# Proteome of human HT-29 colorectal adenocarcinoma cells after 24 h of vehicle, 25 µM or 50 µM mitragynine [1-158 of 635]

HT-29 colorectal adenocarcinoma cells were exposed for 24 hours to the DMSO vehicle or to one of two concentrations of mitragynine, and whole-cell lysates were profiled by label-free proteomics. Mitragynine is the main indole alkaloid of the kratom plant (Mitragyna speciosa) and is best known as an opioid-receptor ligand. In these cells it reduces viability and raises reactive oxygen species, and 50 µM lies close to its 24-hour half-maximal inhibitory concentration.

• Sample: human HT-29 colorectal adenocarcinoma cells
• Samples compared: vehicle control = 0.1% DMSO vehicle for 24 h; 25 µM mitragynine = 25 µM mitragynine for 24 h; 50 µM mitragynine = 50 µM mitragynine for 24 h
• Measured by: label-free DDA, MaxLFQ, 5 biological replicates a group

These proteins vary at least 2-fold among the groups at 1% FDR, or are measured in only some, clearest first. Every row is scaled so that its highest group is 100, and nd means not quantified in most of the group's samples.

gene	description	vehicle control	25 µM mitragynine	50 µM mitragynine
GDF15	Growth/differentiation factor 15	7	34	100
RRBP1	Ribosome-binding protein 1	9	36	100
H3C1	Histone H3.1	100	28	5
SQSTM1	Sequestosome-1	10	48	100
TAX1BP1	Tax1-binding protein 1	6	41	100
FTH1	Ferritin heavy chain	9	55	100
FTL	Ferritin light chain	12	54	100
GOT2	Aspartate aminotransferase, mitochondrial	100	43	22
S100A9	Protein S100-A9	22	69	100
MTF2	Metal-response element-binding transcription factor 2	7	72	100
GNPAT	Dihydroxyacetone phosphate acyltransferase	100	28	25
NCOA4	Nuclear receptor coactivator 4	7	65	100
PEBP1	Phosphatidylethanolamine-binding protein 1	100	54	29
TOMM40	Mitochondrial import receptor subunit TOM40 homolog	100	28	38
OK/KNS-cl.6	Ribosomal protein S2	100	28	21
GRN	Progranulin	26	82	100
MYDGF	Myeloid-derived growth factor	100	33	28
RPL30	Large ribosomal subunit protein eL30	100	39	28
UPF3B	Regulator of nonsense transcripts 3B	100	16	41
COIL	Coilin	14	45	100
GPI	Glucose-6-phosphate isomerase	100	61	33
H3-3A	Histone H3.3	100	36	26
NOLC1	Nucleolar and coiled-body phosphoprotein 1	36	52	100
ZRANB2	Zinc finger Ran-binding domain-containing protein 2	24	62	100
A0A1U9XBB2	Mediator of DNA damage checkpoint protein 1	34	48	100
SRRM2	Serine/arginine repetitive matrix protein 2	37	49	100
SPINT1	Kunitz-type protease inhibitor 1	28	63	100
JAK1	Tyrosine-protein kinase JAK1	23	65	100
RNF149	E3 ubiquitin-protein ligase RNF149	17	49	100
PIGT	GPI-anchor transamidase component PIGT	100	35	35
HM13	Signal peptide peptidase	100	29	50
TMEM14C	Transmembrane protein 14C	100	33	42
AHCTF1	Protein ELYS	32	54	100
CAMK2B	Calcium/calmodulin-dependent protein kinase type II subunit beta	24	100	54
HSD17B12	Very-long-chain 3-oxoacyl-CoA reductase	100	37	47
DPM1	Dolichol-phosphate mannosyltransferase subunit 1	100	37	41
NOMO3	BOS complex subunit NOMO3	100	34	45
BRD4	Bromodomain-containing protein 4	25	100	85
ASNS	Asparagine synthetase [glutamine-hydrolyzing]	36	100	88
SEC61A1	Protein transport protein Sec61 subunit alpha isoform 1	100	39	63
DYNLL1	Dynein light chain 1, cytoplasmic	100	57	27
PKP1	Plakophilin-1	30	46	100
RAB14	Ras-related protein Rab-14	100	32	39
NFXL1	NF-X1-type zinc finger protein NFXL1	33	59	100
CYP2S1	Cytochrome P450 2S1	100	35	40
NDUFA9	NADH dehydrogenase [ubiquinone] 1 alpha subcomplex subunit 9, mitochondrial	100	37	34
SLC41A3	Solute carrier family 41 member 3	100	25	44
TMED2	Transmembrane emp24 domain-containing protein 2	100	31	47
ABCB7	Iron-sulfur clusters transporter ABCB7, mitochondrial	100	36	46
SYNGR2	Synaptogyrin-2	100	36	44
MAP1LC3B2	Microtubule-associated protein 1 light chain 3 beta 2	30	49	100
GCHFR	GTP cyclohydrolase 1 feedback regulatory protein	26	100	51
CHD2	Chromodomain-helicase-DNA-binding protein 2	34	55	100
STT3A	Dolichyl-diphosphooligosaccharide--protein glycosyltransferase subunit STT3A	100	37	53
SFXN3	Sideroflexin-3	100	38	45
IHH	Indian hedgehog protein	18	57	100
NBR1	Next to BRCA1 gene 1 protein	18	61	100
ADGRG1	Adhesion G-protein coupled receptor G1	34	74	100
RAB1B	Ras-related protein Rab-1B	100	36	49
SRRM1	Serine/arginine repetitive matrix protein 1	35	65	100
SFXN1	Sideroflexin-1	100	39	51
ALG8	Dolichyl pyrophosphate Glc1Man9GlcNAc2 alpha-1,3-glucosyltransferase	100	23	34
CHTOP	Chromatin target of PRMT1 protein	36	68	100
ZNF800	Zinc finger protein 800	37	65	100
ARFGEF2	Brefeldin A-inhibited guanine nucleotide-exchange protein 2	35	73	100
HSD17B11	Estradiol 17-beta-dehydrogenase 11	100	36	48
TBRG4	FAST kinase domain-containing protein 4	100	40	36
GOT1	Aspartate aminotransferase, cytoplasmic	100	18	nd
TMEM70	Transmembrane protein 70, mitochondrial	100	34	39
METAP2	Methionine aminopeptidase 2	42	100	96
SLC25A11	Mitochondrial 2-oxoglutarate/malate carrier protein	100	41	50
SLC7A11	Cystine/glutamate transporter	33	69	100
KHSRP	Far upstream element-binding protein 2	41	100	69
FNDC3B	Fibronectin type III domain-containing protein 3B	36	48	100
MT-CO1	Cytochrome c oxidase subunit 1	100	11	nd
CS	Citrate synthase, mitochondrial	100	49	41
ATP5PB	ATP synthase peripheral stalk subunit b, mitochondrial	100	43	54
CBX4	E3 SUMO-protein ligase CBX4	21	62	100
LRP10	Low-density lipoprotein receptor-related protein 10	31	78	100
SLC12A2	Solute carrier family 12 member 2	100	52	42
MLEC	Malectin	100	39	48
HSPA13	Heat shock 70 kDa protein 13	22	77	100
KDELR2	ER lumen protein-retaining receptor 2	100	30	45
GNL3	Guanine nucleotide-binding protein-like 3	36	74	100
ZC3H11A	Zinc finger CCCH domain-containing protein 11A	38	86	100
RHOA	Transforming protein RhoA	100	53	35
MRPL49	Large ribosomal subunit protein mL49	100	34	39
POM121C	Nuclear envelope pore membrane protein POM 121C	36	57	100
KMT2A	Histone-lysine N-methyltransferase 2A	38	68	100
TEX10	Testis-expressed protein 10	100	43	54
CAMK2D	Calcium/calmodulin-dependent protein kinase type II subunit delta	38	100	64
LLPH	Protein LLP homolog	35	50	100
BHLHA15	Class A basic helix-loop-helix protein 15	nd	31	100
CCDC71L	Coiled-coil domain-containing protein 71L	100	21	30
RAB25	Ras-related protein Rab-25	100	34	47
RPL17	Large ribosomal subunit protein uL22	41	70	100
RP9	Retinitis pigmentosa 9 protein	27	53	100
UNC93B1	Protein unc-93 homolog B1	100	37	39
PHB2	Prohibitin-2	100	41	44
APP	Amyloid-beta precursor protein	37	65	100
TXNRD1	Thioredoxin reductase 1, cytoplasmic	41	100	76
UGT1A10	UDP-glucuronosyltransferase 1A10	100	43	45
PML	Protein PML	36	100	65
ATP5MG	ATP synthase F(0) complex subunit g, mitochondrial	100	35	40
GCLM	Glutamate--cysteine ligase regulatory subunit	32	86	100
MAGOH	Protein mago nashi homolog	100	38	55
RAP2B	Ras-related protein Rap-2b	100	22	34
GSR	Glutathione reductase, mitochondrial	41	100	59
PNISR	Arginine/serine-rich protein PNISR	32	73	100
PHGDH	D-3-phosphoglycerate dehydrogenase	40	100	84
TCOF1	Treacle protein	42	68	100
SLC3A2	Amino acid transporter heavy chain SLC3A2	43	67	100
RPL29	Large ribosomal subunit protein eL29	37	44	100
HACD2	Very-long-chain (3R)-3-hydroxyacyl-CoA dehydratase 2	100	44	32
A0A384MTZ1	Cytochrome b-c1 complex subunit Rieske, mitochondrial	100	40	46
BCS1L	Mitochondrial chaperone BCS1	100	39	44
SLC35A1	CMP-sialic acid transporter	100	36	40
DBI	Acyl-CoA-binding protein	31	100	48
H2AC21	Histone H2A type 2-B	67	33	100
RPL13A	Large ribosomal subunit protein uL13	41	79	100
CSNK2B	Casein kinase II subunit beta	100	nd	24
MAOA	Amine oxidase [flavin-containing] A	100	48	42
RPL27	Large ribosomal subunit protein eL27	45	74	100
RSL24D1	Probable ribosome biogenesis protein RLP24	34	62	100
EMC1	ER membrane protein complex subunit 1	100	42	50
DNTTIP2	Deoxynucleotidyltransferase terminal-interacting protein 2	42	72	100
GLB1L2	Beta-galactosidase-1-like protein 2	100	38	37
HSPG2	Basement membrane-specific heparan sulfate proteoglycan core protein	45	100	90
RBMX	RNA-binding motif protein, X chromosome	68	45	100
FYTTD1	UAP56-interacting factor	32	54	100
RPL36A	Large ribosomal subunit protein eL42	41	69	100
FASTKD2	FAST kinase domain-containing protein 2, mitochondrial	100	42	38
CSTF2	Cleavage stimulation factor subunit 2	38	100	88
RPS6	Small ribosomal subunit protein eS6	48	87	100
RPN2	Dolichyl-diphosphooligosaccharide--protein glycosyltransferase subunit 2	100	46	48
TIMM23	Mitochondrial import inner membrane translocase subunit Tim23	100	33	38
NONO	Non-POU domain-containing octamer-binding protein	47	100	91
VPS13C	Intermembrane lipid transfer protein VPS13C	29	100	28
MCCC2	Methylcrotonoyl-CoA carboxylase beta chain, mitochondrial	100	48	43
SEMA3B	Semaphorin-3B	17	40	100
PSAT1	Phosphoserine aminotransferase	42	100	78
NOP53	Ribosome biogenesis protein NOP53	34	69	100
RPS10	Small ribosomal subunit protein eS10	100	35	46
REXO4	RNA exonuclease 4	43	56	100
RPF1	Ribosome production factor 1	40	57	100
NT5DC2	5'-nucleotidase domain-containing protein 2	100	24	27
TMEM126A	Transmembrane protein 126A	100	40	51
AKAP1	A-kinase anchor protein 1, mitochondrial	31	100	67
NCLN	BOS complex subunit NCLN	100	40	45
TAF3	Transcription initiation factor TFIID subunit 3	24	51	100
TFPI	Tissue factor pathway inhibitor	32	64	100
EIF3L	Eukaryotic translation initiation factor 3 subunit L	100	76	41
DDOST	Dolichyl-diphosphooligosaccharide--protein glycosyltransferase 48 kDa subunit	100	45	51
H4C1	Histone H4	46	71	100
NNT	NAD(P) transhydrogenase, mitochondrial	100	43	50
SNX3	Sorting nexin-3	34	57	100
CAT	Catalase	49	100	91
NSA2	Ribosome biogenesis protein NSA2 homolog	29	57	100

The autophagy receptors SQSTM1/p62, TAX1BP1 and NCOA4 rise step-wise with dose, together with both ferritin chains and the stress-induced cytokine GDF15. Accumulation of these cargo receptors alongside ferritin may reflect slowed autophagic turnover as well as a stress response. Several mitochondrial proteins (GOT2, TOMM40, TSPO) and histones H3.1 and H3.3 are lower in treated cells, and at the higher dose part of the response may come from cells that are already dying.